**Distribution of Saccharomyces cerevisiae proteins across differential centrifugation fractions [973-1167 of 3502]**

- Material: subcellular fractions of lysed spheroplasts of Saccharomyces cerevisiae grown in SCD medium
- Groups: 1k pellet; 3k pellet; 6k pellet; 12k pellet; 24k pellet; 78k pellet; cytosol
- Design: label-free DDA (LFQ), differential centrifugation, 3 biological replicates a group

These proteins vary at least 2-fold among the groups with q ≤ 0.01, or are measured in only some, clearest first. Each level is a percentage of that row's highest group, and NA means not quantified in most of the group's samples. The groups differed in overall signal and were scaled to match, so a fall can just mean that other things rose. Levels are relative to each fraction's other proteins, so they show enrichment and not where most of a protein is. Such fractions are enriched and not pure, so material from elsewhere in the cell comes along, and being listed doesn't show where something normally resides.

| Gene | 1k pellet | 3k pellet | 6k pellet | 12k pellet | 24k pellet | 78k pellet | cytosol |
| --- | --- | --- | --- | --- | --- | --- | --- |
| AVT3 | 35 | 50 | 100 | 34 | 4 | NA | NA |
| RPL9A | 21 | 17 | 17 | 23 | 41 | 100 | 30 |
| GPD1 | 60 | 65 | 50 | 64 | 50 | 10 | 100 |
| YTA7 | 22 | 17 | 25 | 53 | 100 | 43 | 2 |
| MUK1 | 5 | NA | 33 | 86 | 100 | 58 | NA |
| DRS1 | 27 | 17 | 17 | 20 | 38 | 100 | 25 |
| DUS3 | 31 | 34 | 28 | 27 | 22 | 6 | 100 |
| PHO13 | 19 | 24 | 19 | 19 | 17 | 4 | 100 |
| KAP114 | 8 | 9 | 9 | 9 | 6 | NA | 100 |
| RTC5 | 22 | 35 | 100 | 64 | 35 | 23 | 8 |
| PBI2 | 31 | 29 | 26 | 24 | 24 | 6 | 100 |
| RPL12B/RPL12A | 20 | 15 | 17 | 22 | 41 | 100 | 29 |
| SED5 | 96 | 96 | 83 | 100 | 83 | 49 | 12 |
| RPL16A | 18 | 16 | 15 | 19 | 38 | 100 | 29 |
| TRP2 | 23 | 25 | 20 | 21 | 19 | 8 | 100 |
| AVT1 | 50 | 82 | 100 | 36 | 9 | NA | NA |
| SKG1 | 100 | 78 | 86 | 97 | 61 | 7 | NA |
| HMG2 | 40 | 58 | 100 | 29 | 7 | 12 | 6 |
| RPS15 | 24 | 21 | 17 | 24 | 40 | 100 | 36 |
| RPL24B | 20 | 19 | 13 | 21 | 36 | 100 | 29 |
| YML082W | NA | 7 | 3 | 2 | 3 | NA | 100 |
| RPL2B/RPL2A | 21 | 17 | 13 | 17 | 34 | 100 | 24 |
| PFY1 | 24 | 26 | 22 | 23 | 24 | 4 | 100 |
| FDC1 | 13 | 15 | 8 | 10 | 10 | NA | 100 |
| ALG2 | 61 | 72 | 100 | 46 | 14 | NA | NA |
| POL2 | 10 | 19 | 69 | 91 | 100 | 68 | 6 |
| ZRT3 | 35 | 51 | 100 | 33 | 11 | NA | NA |
| RPS8B/RPS8A | 25 | 17 | 14 | 19 | 37 | 100 | 37 |
| KRE9 | 70 | 77 | 91 | 100 | 77 | 26 | 11 |
| RPL28 | 20 | 18 | 14 | 19 | 34 | 100 | 26 |
| AIM10 | 66 | 100 | 19 | 4 | NA | NA | NA |
| GLN1 | 25 | 26 | 20 | 23 | 20 | 12 | 100 |
| VIP1 | 11 | 18 | 67 | 85 | 98 | 100 | 38 |
| GPM1 | 26 | 29 | 23 | 24 | 24 | 15 | 100 |
| HEM12 | 12 | 14 | 13 | 15 | 13 | 7 | 100 |
| VMA7 | 71 | 76 | 100 | 59 | 35 | 14 | 91 |
| CCC2 | 4 | 4 | 22 | 84 | 100 | 11 | NA |
| TAF5 | 79 | 76 | 75 | 87 | 100 | 88 | 13 |
| TUB3 | 27 | 24 | 19 | 21 | 25 | 13 | 100 |
| DFG5 | 65 | 60 | 65 | 100 | 37 | 6 | NA |
| RPS25A/RPS25B | 25 | 20 | 16 | 23 | 41 | 100 | 39 |
| PRT1 | 26 | 22 | 16 | 21 | 36 | 100 | 43 |
| YMR310C | 39 | 28 | 41 | 61 | 100 | 91 | 9 |
| PPN1 | 45 | 45 | 98 | 80 | 100 | 68 | 10 |
| LSO2 | 15 | 14 | 10 | 15 | 34 | 100 | 23 |
| CDC10 | 71 | 71 | 100 | 62 | 24 | 22 | 12 |
| VPS13 | 56 | 52 | 61 | 100 | 98 | 61 | 15 |
| PRP43 | 43 | 37 | 51 | 74 | 100 | 91 | 17 |
| RLI1 | 31 | 25 | 17 | 25 | 39 | 100 | 41 |
| THO1 | 25 | 18 | 13 | 19 | 38 | 100 | 31 |
| NGG1 | 65 | 42 | 55 | 66 | 87 | 100 | 8 |
| VPS35 | 41 | 43 | 72 | 84 | 100 | 80 | 15 |
| EXO5 | 68 | 100 | 5 | 5 | NA | NA | NA |
| RPL36B | 18 | 15 | 15 | 21 | 37 | 100 | 27 |
| TOR1 | 37 | 50 | 100 | 40 | 14 | 10 | 16 |
| TRM8 | 23 | 28 | 18 | 18 | 18 | 2 | 100 |
| DOM34 | 19 | 19 | 14 | 19 | 32 | 100 | 28 |
| SMC6 | 5 | 11 | 70 | 100 | 80 | 6 | NA |
| RPE1 | 17 | 21 | 20 | 18 | 16 | 4 | 100 |
| GAL11 | 66 | 55 | 46 | 67 | 84 | 100 | 12 |
| YLR407W | 16 | 40 | 100 | 64 | 38 | 54 | 9 |
| RPL4A | 21 | 18 | 16 | 21 | 40 | 100 | 29 |
| YLR361C-A | 82 | 100 | 81 | 72 | 21 | NA | 10 |
| PTM1 | 18 | 14 | 26 | 75 | 100 | 34 | NA |
| DSD1 | 6 | 10 | 33 | 42 | 62 | 100 | 75 |
| PMT4 | 56 | 72 | 100 | 42 | 10 | NA | NA |
| APE4 | 64 | 60 | 33 | 22 | 24 | 5 | 100 |
| YER156C | 44 | 44 | 25 | 22 | 21 | 13 | 100 |
| SOF1 | 41 | 32 | 39 | 58 | 80 | 100 | 16 |
| RAM2 | 11 | 12 | 9 | 10 | 7 | NA | 100 |
| RPS1B | 27 | 21 | 14 | 23 | 39 | 100 | 37 |
| SRO7 | 40 | 52 | 100 | 90 | 61 | 52 | 5 |
| HOM3 | 23 | 25 | 24 | 25 | 23 | 13 | 100 |
| YPT10 | 77 | 83 | 100 | 79 | 40 | 6 | 15 |
| RCO1 | 60 | 48 | 58 | 74 | 84 | 100 | 10 |
| YLR001C | 23 | 42 | 100 | 36 | 5 | NA | NA |
| INM1 | 3 | NA | 3 | 3 | 4 | NA | 100 |
| NAT1 | 21 | 19 | 16 | 25 | 42 | 100 | 43 |
| THG1 | NA | 6 | 47 | 74 | 100 | 73 | NA |
| RPS10A/RPS10B | 24 | 18 | 15 | 21 | 40 | 100 | 37 |
| RPL31A | 21 | 19 | 17 | 24 | 41 | 100 | 31 |
| TAF4 | 98 | 92 | 86 | 92 | 100 | 69 | 7 |
| THI80 | 13 | 18 | 11 | 12 | 9 | NA | 100 |
| CDC3 | 66 | 70 | 100 | 74 | 30 | 26 | 16 |
| PRB1 | 86 | 75 | 100 | 47 | 32 | 15 | 48 |
| UBP2 | 25 | 23 | 27 | 30 | 27 | 6 | 100 |
| OXP1 | 6 | 9 | 5 | 6 | 4 | 4 | 100 |
| MNR2 | 42 | 56 | 100 | 41 | 14 | NA | NA |
| VHC1 | 31 | 36 | 100 | 35 | 4 | NA | NA |
| BAR1 | 51 | 52 | 68 | 100 | 64 | 5 | 6 |
| PAA1 | 38 | 37 | 36 | 33 | 29 | 14 | 100 |
| ACS2 | 22 | 23 | 20 | 27 | 43 | 100 | 77 |
| RPL25 | 23 | 19 | 18 | 22 | 41 | 100 | 29 |
| MTR4 | 28 | 20 | 19 | 25 | 42 | 100 | 32 |
| MIP1 | 63 | 100 | 3 | NA | NA | 62 | NA |
| YPR114W | 64 | 68 | 100 | 49 | 10 | NA | NA |
| ARO3 | 23 | 25 | 22 | 23 | 21 | 13 | 100 |
| CAP1 | 59 | 43 | 33 | 22 | 19 | 6 | 100 |
| TAE1 | 12 | 12 | 6 | 6 | 9 | 6 | 100 |
| UBP3 | 72 | 70 | 92 | 97 | 100 | 89 | 12 |
| YIR035C | 13 | 19 | 19 | 17 | 15 | 4 | 100 |
| NPR1 | 27 | 47 | 100 | 79 | 59 | 43 | 17 |
| SAP155 | NA | 5 | 4 | 7 | 4 | NA | 100 |
| RPS29B | 25 | 19 | 13 | 18 | 33 | 100 | 33 |
| MEX67 | 52 | 62 | 100 | 31 | 19 | 42 | 15 |
| ERG2 | 71 | 82 | 100 | 39 | 9 | NA | NA |
| CTF18 | 15 | 8 | 14 | 21 | 36 | 100 | 12 |
| CAR2 | 7 | 9 | 9 | 12 | 6 | 5 | 100 |
| RPL36A | 18 | 18 | 14 | 23 | 37 | 100 | 24 |
| ORC1 | 52 | 62 | 82 | 79 | 100 | 61 | 5 |
| NCE102 | 100 | 94 | 64 | 53 | 40 | 10 | NA |
| VPS64 | 92 | 100 | 80 | 36 | 14 | 10 | NA |
| BAT2 | 11 | 16 | 10 | 11 | 13 | NA | 100 |
| SIS2 | 100 | 73 | 48 | 33 | 10 | 7 | 77 |
| ROT2 | 74 | 79 | 100 | 40 | 8 | NA | NA |
| NOP56 | 49 | 38 | 55 | 78 | 100 | 87 | 19 |
| VMA2 | 65 | 69 | 88 | 58 | 39 | 18 | 100 |
| STE4 | 65 | 70 | 79 | 100 | 66 | 17 | 9 |
| KAE1 | 11 | 6 | 10 | 6 | 8 | 4 | 100 |
| ERB1 | 42 | 34 | 45 | 49 | 68 | 100 | 19 |
| TRM1 | 31 | 30 | 47 | 82 | 100 | 32 | 15 |
| NCL1 | 24 | 27 | 18 | 19 | 21 | 14 | 100 |
| OST1 | 74 | 76 | 100 | 44 | 13 | NA | NA |
| YND1 | 13 | 13 | 30 | 82 | 100 | 39 | 31 |
| RPG1 | 30 | 26 | 19 | 24 | 41 | 100 | 53 |
| ADA2 | 77 | 58 | 72 | 75 | 100 | 94 | 7 |
| PAC10 | 19 | 18 | 15 | 22 | 20 | 9 | 100 |
| YDL180W | 26 | 49 | 100 | 42 | 6 | NA | NA |
| BRE5 | 74 | 72 | 91 | 100 | 98 | 88 | 16 |
| RPL21B | 19 | 16 | 15 | 18 | 43 | 100 | 30 |
| IRR1 | 79 | 100 | 88 | 60 | 82 | 59 | 9 |
| RIX1 | 28 | 21 | 19 | 20 | 38 | 100 | 25 |
| CRN1 | 100 | 79 | 47 | 70 | 71 | 29 | 17 |
| KEX2 | 3 | 4 | 12 | 91 | 100 | 16 | NA |
| VPS53 | 9 | 9 | 38 | 90 | 100 | 74 | 12 |
| FOL3 | 87 | 100 | 22 | 7 | 6 | NA | 87 |
| GCD11 | 24 | 26 | 22 | 28 | 43 | 100 | 74 |
| GPI8 | 65 | 76 | 100 | 40 | 6 | NA | NA |
| SCW4 | 69 | 72 | 87 | 100 | 87 | 22 | 18 |
| ALG9 | 66 | 77 | 100 | 39 | 10 | NA | NA |
| YLL032C | 53 | 58 | 76 | 82 | 80 | 100 | 10 |
| RSC4 | 97 | 100 | 87 | 61 | 70 | 52 | 7 |
| TRL1 | 10 | 17 | 9 | 9 | 7 | 7 | 100 |
| BRE1 | 47 | 29 | 17 | 18 | 35 | 100 | 32 |
| CYC8 | 57 | 31 | 17 | 16 | 15 | 2 | 100 |
| LDH1 | 83 | 90 | 100 | 82 | 69 | 8 | NA |
| GSP1 | 28 | 36 | 24 | 27 | 24 | 17 | 100 |
| ATG33 | 60 | 100 | 42 | 6 | NA | NA | NA |
| PIS1 | 53 | 62 | 100 | 60 | 29 | 7 | NA |
| CIR1 | 64 | 100 | 21 | NA | 3 | NA | NA |
| YCR087C-A | 22 | 18 | 13 | 20 | 31 | 100 | 48 |
| RPL21A | 24 | 21 | 18 | 25 | 45 | 100 | 36 |
| MEH1 | 36 | 54 | 100 | 35 | 6 | NA | NA |
| PMT6 | 69 | 84 | 100 | 41 | 6 | NA | NA |
| AIM21 | 97 | 83 | 47 | 41 | 39 | 9 | 100 |
| TUB1 | 26 | 24 | 20 | 22 | 25 | 14 | 100 |
| ZPR1 | 23 | 27 | 23 | 26 | 23 | 8 | 100 |
| NSG2 | 57 | 75 | 100 | 38 | 8 | NA | 13 |
| NAM7 | 81 | 85 | 100 | 94 | 77 | 53 | 14 |
| CTK1 | 21 | 7 | 7 | 7 | 28 | 100 | 13 |
| PMC1 | 32 | 51 | 100 | 37 | 4 | NA | NA |
| FAP1 | 18 | 18 | 61 | 79 | 100 | 83 | 10 |
| PEP8 | 40 | 45 | 62 | 85 | 100 | 74 | 13 |
| SSA1 | 68 | 56 | 35 | 30 | 26 | 17 | 100 |
| RPL24A | 18 | 17 | 14 | 22 | 32 | 100 | 25 |
| UBA2 | 9 | 8 | 5 | 7 | 5 | NA | 100 |
| RPL15B | 15 | 15 | 11 | 18 | 31 | 100 | 19 |
| COT1 | 34 | 47 | 100 | 46 | 12 | NA | NA |
| TSC13 | 58 | 71 | 100 | 36 | 7 | NA | NA |
| NUP42 | 50 | 40 | 100 | 14 | 11 | 11 | 3 |
| SEC1 | 88 | 96 | 100 | 96 | 79 | 98 | 9 |
| COG5 | 5 | NA | 11 | 61 | 100 | 41 | 15 |
| TSR1 | 32 | 26 | 20 | 25 | 39 | 100 | 59 |
| CBF5 | 41 | 32 | 55 | 80 | 100 | 80 | 19 |
| DNM1 | 100 | 47 | 13 | 9 | 8 | 14 | 89 |
| VSB1 | 35 | 52 | 100 | 37 | 9 | NA | NA |
| SPC3 | 82 | 88 | 100 | 44 | 7 | NA | NA |
| UBX5 | NA | NA | 4 | 5 | 6 | NA | 100 |
| ESC1 | 51 | 67 | 100 | 7 | 9 | 5 | 17 |
| SGF73 | 66 | 50 | 66 | 77 | 100 | 77 | 6 |
| ARB1 | 24 | 21 | 20 | 24 | 37 | 100 | 42 |
| TGS1 | 16 | 8 | 17 | 31 | 100 | 73 | 5 |
| YCL012C | 45 | 43 | 64 | 100 | 93 | 48 | 10 |
| SMY1 | 12 | 8 | 34 | 49 | 73 | 100 | 22 |
| MPD2 | 77 | 87 | 100 | 46 | 12 | NA | NA |
| PMT3 | 78 | 92 | 100 | 47 | 6 | NA | NA |
| NOP19 | 17 | 10 | 29 | 38 | 62 | 100 | 41 |
| BNI1 | 32 | 43 | 100 | 97 | 56 | 59 | 13 |
| ALG5 | 63 | 94 | 100 | 44 | 6 | NA | NA |
| SPC1 | 94 | 94 | 100 | 44 | 10 | NA | NA |
| NSG1 | 45 | 58 | 100 | 31 | 8 | NA | NA |
| SUA5 | 42 | 100 | 18 | 7 | 10 | 10 | 54 |
| NMD4 | 69 | 88 | 100 | 81 | 60 | 20 | 11 |
| RPL7A | 18 | 19 | 14 | 19 | 35 | 100 | 25 |
| REG1 | 15 | 13 | 17 | 17 | 12 | 6 | 100 |